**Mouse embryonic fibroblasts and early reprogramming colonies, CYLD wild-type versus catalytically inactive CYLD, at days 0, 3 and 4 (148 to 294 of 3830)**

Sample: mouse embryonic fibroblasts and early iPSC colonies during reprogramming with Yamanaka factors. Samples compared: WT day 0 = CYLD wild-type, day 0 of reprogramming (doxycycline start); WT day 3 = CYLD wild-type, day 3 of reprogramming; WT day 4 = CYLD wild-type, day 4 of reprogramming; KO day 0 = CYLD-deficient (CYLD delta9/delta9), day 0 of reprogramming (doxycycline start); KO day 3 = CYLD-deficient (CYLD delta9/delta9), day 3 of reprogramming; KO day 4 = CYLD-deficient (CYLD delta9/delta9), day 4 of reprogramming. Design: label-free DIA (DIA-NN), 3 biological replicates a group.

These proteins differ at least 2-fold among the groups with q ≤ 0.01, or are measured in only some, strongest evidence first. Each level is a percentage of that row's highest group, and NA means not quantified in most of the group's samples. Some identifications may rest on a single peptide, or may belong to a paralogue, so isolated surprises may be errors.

| gene | accession | description | WT day 0 | WT day 3 | WT day 4 | KO day 0 | KO day 3 | KO day 4 |
| --- | --- | --- | --- | --- | --- | --- | --- | --- |
| Lima1 | Q9ERG0 | LIM domain and actin-binding protein 1 | 82 | 21 | 34 | 100 | 31 | 24 |
| Peak1 | Q69Z38 | Inactive tyrosine-protein kinase PEAK1 | 100 | 21 | 29 | 89 | 24 | 21 |
| Ifitm3 | Q9CQW9 | Interferon-induced transmembrane protein 3 | 33 | 16 | 15 | 100 | 81 | 45 |
| Grem1/Grem2 | O70326 | Gremlin-1 | 63 | 10 | 18 | 100 | 53 | 26 |
| Slc44a2 | Q8BY89 | Choline transporter-like protein 2 | 79 | 17 | 20 | 100 | 54 | 40 |
| Nudt5 | Q9JKX6 | ADP-sugar pyrophosphatase | 31 | 98 | 100 | 18 | 58 | 58 |
| Gsta4 | P24472 | Glutathione S-transferase A4 | 34 | 38 | 100 | 13 | 13 | 11 |
| Ndufb4 | Q9CQC7 | NADH dehydrogenase [ubiquinone] 1 beta subcomplex subunit 4 | 79 | 16 | 18 | 100 | 46 | 47 |
| Il6st | Q00560 | Interleukin-6 receptor subunit beta | 68 | 25 | 18 | 100 | 35 | 21 |
| Rnf216 | P58283 | E3 ubiquitin-protein ligase RNF216 | NA | 5 | NA | 100 | NA | NA |
| Fat3 | Q8BNA6 | Protocadherin Fat 3 | 55 | 8 | 13 | 100 | 28 | 26 |
| Carnmt1 | Q80UY1 | Carnosine N-methyltransferase | 22 | 95 | 100 | 12 | 34 | 36 |
| Fbln1 | Q08879 | Fibulin-1 | 34 | 10 | 8 | 100 | 85 | 39 |
| Specc1l | Q2KN98 | Cytospin-A | 73 | 31 | 39 | 100 | 26 | 22 |
| Fabp5 | Q05816 | Fatty acid-binding protein 5 | 19 | 100 | 86 | 10 | 27 | 27 |
| Ckm/Ckb | P07310 | Creatine kinase M-type | 33 | 52 | 100 | 18 | 44 | 31 |
| S1pr2 | P52592 | Sphingosine 1-phosphate receptor 2 | 73 | 13 | 15 | 100 | 35 | 25 |
| Arap1 | Q4LDD4 | Arf-GAP with Rho-GAP domain, ANK repeat and PH domain-containing protein 1 | 31 | 96 | 100 | 21 | 71 | 61 |
| Pmvk | Q9D1G2 | Phosphomevalonate kinase | 28 | 89 | 100 | 16 | 37 | 45 |
| 2200002D01Rik | Q9D809 | RIKEN cDNA 2200002D01 gene | 52 | 66 | 100 | 35 | 12 | 15 |
| Msrb3 | Q8BU85 | Methionine-R-sulfoxide reductase B3, mitochondrial | 100 | 29 | 42 | 38 | 17 | 10 |
| Plpp1 | Q61469 | Phospholipid phosphatase 1 | 89 | 16 | 26 | 100 | 36 | 34 |
| Cbr3 | Q8K354 | Carbonyl reductase [NADPH] 3 | 23 | 100 | 84 | 12 | 42 | 43 |
| Eral1 | Q9CZU4 | GTPase Era, mitochondrial | 12 | 57 | 54 | 32 | 87 | 100 |
| Ltbp2 | O08999 | Latent-transforming growth factor beta-binding protein 2 | 54 | 14 | 10 | 100 | 32 | 13 |
| Prxl2c | Q9D1A0 | Peroxiredoxin-like 2C | 100 | 17 | 21 | 67 | 21 | 13 |
| Dnajb4 | Q9D832 | DnaJ homolog subfamily B member 4 | 100 | 39 | 50 | 49 | 24 | 18 |
| Dpysl5 | Q9EQF6 | Dihydropyrimidinase-related protein 5 | NA | 92 | 100 | NA | 19 | 24 |
| Xirp2/Lima1 | Q4U4S6 | Xin actin-binding repeat-containing protein 2 | 74 | 18 | 27 | 100 | 33 | 28 |
| Ly75 | Q60767 | Lymphocyte antigen 75 | 70 | 22 | 24 | 100 | 57 | 58 |
| Itgb4 | A2A863 | Integrin beta-4 | 18 | 53 | 100 | NA | 42 | 41 |
| Irf3 | P70671 | Interferon regulatory factor 3 | 54 | 100 | 94 | 18 | 49 | 50 |
| Mprip | P97434 | Myosin phosphatase Rho-interacting protein | 61 | 20 | 29 | 100 | 28 | 24 |
| Camk1d | Q8BW96 | Calcium/calmodulin-dependent protein kinase type 1D | 28 | 78 | 100 | 15 | 63 | 80 |
| Dhodh | O35435 | Dihydroorotate dehydrogenase (quinone), mitochondrial | 23 | 63 | 51 | 29 | 84 | 100 |
| Galnt17 | Q7TT15 | Polypeptide N-acetylgalactosaminyltransferase 17 | 98 | 19 | 13 | 100 | 37 | 23 |
| Asns | Q61024 | Asparagine synthetase [glutamine-hydrolyzing] | 46 | 93 | 100 | 17 | 36 | 32 |
| Psph | Q99LS3 | Phosphoserine phosphatase | 26 | 100 | 75 | 9 | 30 | 18 |
| Myg1 | Q9JK81 | MYG1 exonuclease | 47 | 100 | 86 | 19 | 31 | 26 |
| Clca3a1 | Q9QX15 | Calcium-activated chloride channel regulator 3A-1 | 63 | 10 | NA | 100 | 33 | 23 |
| Col11a1 | Q61245 | Collagen alpha-1(XI) chain | 100 | 21 | 20 | 51 | 9 | 8 |
| Tiam1 | Q60610 | Rho guanine nucleotide exchange factor TIAM1 | NA | 95 | 100 | NA | NA | 6 |
| Alcam | Q61490 | CD166 antigen | 88 | 31 | 45 | 100 | 26 | 24 |
| Atic | Q9CWJ9 | Bifunctional purine biosynthesis protein ATIC | 36 | 100 | 94 | 15 | 45 | 48 |
| Elp3 | Q9CZX0 | Elongator complex protein 3 | 33 | 100 | 75 | 22 | 55 | 57 |
| Aatf | Q9JKX4 | Protein AATF | 21 | 53 | 47 | 51 | 71 | 100 |
| Steap1 | Q9CWR7 | STEAP1 protein | 15 | 12 | 15 | 100 | 35 | 37 |
| Prss56 | F2YMG0 | Serine protease 56 | 55 | 9 | 14 | 68 | 100 | 70 |
| Nes | Q6P5H2 | Nestin | 44 | 17 | 20 | 100 | 42 | 34 |
| Mmp14 | P53690 | Matrix metalloproteinase-14 | 76 | 17 | 17 | 100 | 42 | 26 |
| Nampt | Q99KQ4 | Nicotinamide phosphoribosyltransferase | 53 | 84 | 100 | 19 | 32 | 33 |
| Cd248 | Q91V98 | Endosialin | 73 | 13 | 13 | 100 | 30 | 17 |
| Pls1 | Q3V0K9 | Plastin-1 | 100 | 44 | 79 | 57 | 21 | 18 |
| Mug1 | P28665 | Murinoglobulin-1 | 100 | 18 | 16 | 49 | 14 | 11 |
| Gss | P51855 | Glutathione synthetase | 45 | 76 | 100 | 17 | 32 | 28 |
| Cox6b1 | P56391 | Cytochrome c oxidase subunit 6B1 | 57 | 18 | 19 | 100 | 47 | 33 |
| Mcam | Q8R2Y2 | Cell surface glycoprotein MUC18 | 81 | 16 | 23 | 100 | 40 | 26 |
| Flot2 | Q60634 | Flotillin-2 | 57 | 19 | 23 | 100 | 45 | 36 |
| Ehd2 | Q8BH64 | EH domain-containing protein 2 | 100 | 27 | 37 | 52 | 31 | 23 |
| Dip2a | Q8BWT5 | Disco-interacting protein 2 homolog A | 100 | 19 | 38 | 42 | 19 | 14 |
| Axl | Q00993 | Tyrosine-protein kinase receptor UFO | 83 | 19 | 19 | 100 | 28 | 22 |
| Cep170 | Q6A065 | Centrosomal protein of 170 kDa | 100 | 42 | 47 | 65 | 28 | 21 |
| Fat1 | A0A1L1SQU7 | FAT atypical cadherin 1 | 91 | 16 | 19 | 100 | 32 | 30 |
| Zfp62 | Q8C827 | Zinc finger protein 62 | 100 | 9 | 16 | 8 | 8 | 12 |
| Atl3 | Q91YH5 | Atlastin-3 | 56 | 15 | 22 | 100 | 42 | 29 |
| Pls3 | Q99K51 | Plastin-3 | 100 | 46 | 63 | 50 | 25 | 17 |
| Set | Q9EQU5 | Protein SET | 30 | 100 | 100 | 20 | 42 | 46 |
| Nkrf | Q8BY02 | NF-kappa-B-repressing factor | 23 | 63 | 57 | 40 | 84 | 100 |
| Sun2 | Q8BJS4 | SUN domain-containing protein 2 | 59 | 21 | 25 | 100 | 55 | 49 |
| Tnfaip2 | Q61333 | Tumor necrosis factor alpha-induced protein 2 | 100 | 30 | 42 | 25 | 17 | 17 |
| Ndufa7 | Q9Z1P6 | NADH dehydrogenase [ubiquinone] 1 alpha subcomplex subunit 7 | 67 | 20 | 22 | 100 | 65 | 55 |
| Cluh | Q5SW19 | Clustered mitochondria protein homolog | 34 | 100 | 89 | 20 | 68 | 71 |
| Ahnak2 | A0A7N9VR94 | AHNAK nucleoprotein 2 | 66 | 19 | 37 | 100 | 35 | 23 |
| Dhx33 | Q80VY9 | ATP-dependent RNA helicase DHX33 | 22 | 56 | 47 | 29 | 86 | 100 |
| Mtnd5 | P03921 | NADH-ubiquinone oxidoreductase chain 5 | 100 | NA | 8 | 59 | 25 | 33 |
| Myof | Q69ZN7 | Myoferlin | 63 | 24 | 30 | 100 | 46 | 41 |
| Afap1 | Q80YS6 | Actin filament-associated protein 1 | 78 | 20 | 25 | 100 | 47 | 35 |
| Krt18/Krt19 | P05784 | Keratin, type I cytoskeletal 18 | NA | 36 | 100 | NA | NA | 9 |
| Ggct | Q9D7X8 | Gamma-glutamylcyclotransferase | NA | 62 | 100 | NA | 19 | 20 |
| Cpe | Q00493 | Carboxypeptidase E | 83 | 15 | 26 | 100 | 38 | 33 |
| Anp32a | O35381 | Acidic leucine-rich nuclear phosphoprotein 32 family member A | 26 | 87 | 100 | 20 | 48 | 41 |
| Echdc2 | Q3TLP5 | Enoyl-CoA hydratase domain-containing protein 2, mitochondrial | 19 | 55 | 70 | 61 | 86 | 100 |
| Ankrd40 | Q5SUE8 | Ankyrin repeat domain-containing protein 40 | 100 | 29 | 23 | 39 | 13 | 17 |
| Arhgef1 | Q61210 | Rho guanine nucleotide exchange factor 1 | 33 | 100 | 97 | 24 | 49 | 53 |
| Mical2 | Q8BML1 | [F-actin]-monooxygenase MICAL2 | 76 | 21 | 21 | 100 | 41 | 36 |
| Map2k3 | O09110 | Dual specificity mitogen-activated protein kinase kinase 3 | 48 | 80 | 100 | 20 | 59 | 74 |
| Ibtk | Q6ZPR6 | Inhibitor of Bruton tyrosine kinase | 36 | 88 | 100 | 17 | 53 | 48 |
| Actg2/Acta1 | P63268 | Actin, gamma-enteric smooth muscle | 54 | 17 | 25 | 100 | 45 | 31 |
| Ltbp1 | Q8CG19 | Latent-transforming growth factor beta-binding protein 1 | 40 | 14 | 16 | 71 | 100 | 56 |
| Dtd1 | Q9DD18 | D-aminoacyl-tRNA deacylase 1 | 27 | 79 | 100 | 21 | 41 | 52 |
| Gart | Q64737 | Trifunctional purine biosynthetic protein adenosine-3 | 37 | 100 | 81 | 17 | 47 | 48 |
| Gpd1l | Q3ULJ0 | Glycerol-3-phosphate dehydrogenase 1-like protein | 44 | 100 | 75 | 16 | 51 | 76 |
| Bpnt1 | Q9Z0S1 | 3'(2'),5'-bisphosphate nucleotidase 1 | 35 | 91 | 100 | 17 | 32 | 28 |
| Dbn1 | Q9QXS6 | Drebrin | 63 | 22 | 24 | 100 | 36 | 30 |
| Necap2 | Q9D1J1 | Adaptin ear-binding coat-associated protein 2 | 50 | 84 | 100 | 21 | 44 | 48 |
| Vars2 | Q3U2A8 | Valine--tRNA ligase, mitochondrial | 21 | 69 | 68 | 44 | 92 | 100 |
| Pecr | Q99MZ7 | Peroxisomal trans-2-enoyl-CoA reductase | 23 | 51 | 51 | 35 | 87 | 100 |
| Chst14 | Q80V53 | Carbohydrate sulfotransferase 14 | 93 | 15 | 19 | 100 | 37 | 32 |
| Mtg1 | Q8R2R6 | Mitochondrial ribosome-associated GTPase 1 | 21 | 58 | 58 | 32 | 85 | 100 |
| Itpr1/Itpr3/Itpr2 | P11881 | Inositol 1,4,5-trisphosphate-gated calcium channel ITPR1 | 18 | 42 | 46 | 53 | 100 | 88 |
| Elovl4 | Q9EQC4 | Very long chain fatty acid elongase 4 | 15 | 31 | 41 | 26 | 66 | 100 |
| Timp3 | P39876 | Metalloproteinase inhibitor 3 | 100 | 19 | 28 | 93 | 54 | 33 |
| F11r | O88792 | Junctional adhesion molecule A | 19 | 57 | 100 | 25 | 85 | 81 |
| Ogdhl | E9Q7L0 | oxoglutarate dehydrogenase (succinyl-transferring) | 52 | 14 | 18 | 100 | 63 | 37 |
| Tmem106b | Q80X71 | Transmembrane protein 106B | 55 | 21 | 28 | 100 | 45 | 36 |
| Krt7 | Q9DCV7 | Keratin, type II cytoskeletal 7 | 18 | 32 | 100 | 92 | 21 | 11 |
| Itgb6 | Q9Z0T9 | Integrin beta-6 | 59 | 15 | 18 | 100 | 41 | 25 |
| Anxa1 | P10107 | Annexin A1 | 100 | 41 | 51 | 92 | 28 | 23 |
| Crip2 | Q9DCT8 | Cysteine-rich protein 2 | 43 | 91 | 100 | 22 | 30 | 30 |
| Ppa1 | Q9D819 | Inorganic pyrophosphatase | 36 | 100 | 99 | 19 | 50 | 54 |
| Gan | Q8CA72 | Gigaxonin | 35 | 75 | 100 | 18 | 56 | 64 |
| Dpp3 | Q99KK7 | Dipeptidyl peptidase 3 | 36 | 80 | 100 | 18 | 30 | 31 |
| Mrpl1 | Q99N96 | Large ribosomal subunit protein uL1m | 22 | 51 | 54 | 48 | 83 | 100 |
| Pcolce | Q61398 | Procollagen C-endopeptidase enhancer 1 | 73 | 17 | 20 | 100 | 44 | 26 |
| Cox20 | Q9D7J4 | Cytochrome c oxidase assembly protein COX20, mitochondrial | NA | 34 | 37 | 100 | 14 | 21 |
| Irgm1 | Q60766 | Immunity-related GTPase family M protein 1 | 35 | 12 | 16 | 100 | 72 | 26 |
| Blvra | Q9CY64 | Biliverdin reductase A | 38 | 80 | 100 | 16 | 36 | 36 |
| Itgav | P43406 | Integrin alpha-V | 58 | 19 | 23 | 100 | 47 | 33 |
| Upp1 | P52624 | Uridine phosphorylase 1 | 18 | 46 | 100 | 16 | 18 | 27 |
| Bzw2 | Q91VK1 | eIF5-mimic protein 1 | 45 | 93 | 100 | 22 | 63 | 62 |
| Twsg1 | Q9EP52 | Twisted gastrulation protein homolog 1 | 63 | 18 | NA | 100 | 24 | 10 |
| Cast | P51125 | Calpastatin | 100 | 62 | 89 | 47 | 30 | 24 |
| Pou2f1 | P25425 | POU domain, class 2, transcription factor 1 | 36 | 96 | 100 | 16 | 54 | 62 |
| Map1a | Q9QYR6 | Microtubule-associated protein 1A | 100 | 39 | 58 | 42 | 27 | 20 |
| Rtl1 | Q7M732 | Retrotransposon-like protein 1 | NA | 55 | 100 | NA | 36 | 17 |
| Nsun2 | Q1HFZ0 | RNA cytosine C(5)-methyltransferase NSUN2 | 32 | 98 | 100 | 25 | 71 | 76 |
| Nkain4 | Q9JMG4 | Sodium/potassium-transporting ATPase subunit beta-1-interacting protein 4 | 100 | 34 | 43 | 40 | 18 | 9 |
| Fstl1 | Q62356 | Follistatin-related protein 1 | 56 | 18 | 26 | 100 | 34 | 28 |
| Mtres1 | Q9CQF4 | Mitochondrial transcription rescue factor 1 | 19 | 38 | 50 | 56 | 78 | 100 |
| Ola1 | Q9CZ30 | Obg-like ATPase 1 | 49 | 91 | 100 | 22 | 59 | 57 |
| Zpr1 | Q62384 | Zinc finger protein ZPR1 | 35 | 100 | 80 | 16 | 29 | 37 |
| Eif2b1 | Q99LC8 | Translation initiation factor eIF2B subunit alpha | 36 | 100 | 90 | 23 | 63 | 69 |
| Hagh | Q99KB8 | Hydroxyacylglutathione hydrolase, mitochondrial | NA | 11 | 22 | 100 | 20 | 9 |
| Des | P31001 | Desmin | 65 | 19 | 25 | 93 | 100 | 19 |
| Wars1 | P32921 | Tryptophan--tRNA ligase, cytoplasmic | 51 | 100 | 99 | 22 | 57 | 53 |
| Csrp1 | P97315 | Cysteine and glycine-rich protein 1 | 100 | 34 | 62 | 52 | 34 | 16 |
| Tspan2 | Q922J6 | Tetraspanin-2 | 47 | 14 | NA | 100 | 41 | 42 |
| Inf2 | Q0GNC1 | Inverted formin-2 | 69 | 24 | 26 | 100 | 30 | 27 |
| Cav1 | P49817 | Caveolin-1 | 96 | 22 | 24 | 100 | 47 | 37 |
| Cacybp | Q9CXW3 | Calcyclin-binding protein | 38 | 100 | 94 | 20 | 35 | 40 |
| Me1 | P06801 | NADP-dependent malic enzyme | 37 | 64 | 100 | 23 | 28 | 23 |
| Has1 | Q61647 | Hyaluronan synthase 1 | 42 | NA | 100 | 9 | 53 | NA |
| Ldha | P06151 | L-lactate dehydrogenase A chain | 53 | 73 | 100 | 22 | 31 | 26 |
| Irf2bp2 | E9Q1P8 | Interferon regulatory factor 2-binding protein 2 | 100 | 22 | 28 | 48 | 23 | 18 |
| Stmn1/Stmn2 | P54227 | Stathmin | 32 | 100 | 89 | 15 | 47 | 42 |
| Nhsl3 | A2A7S8 | NHS-like protein 3 | 30 | 69 | 100 | 12 | 44 | 47 |
| Ercc2 | O08811 | General transcription and DNA repair factor IIH helicase subunit XPD | 24 | 70 | 73 | 37 | 91 | 100 |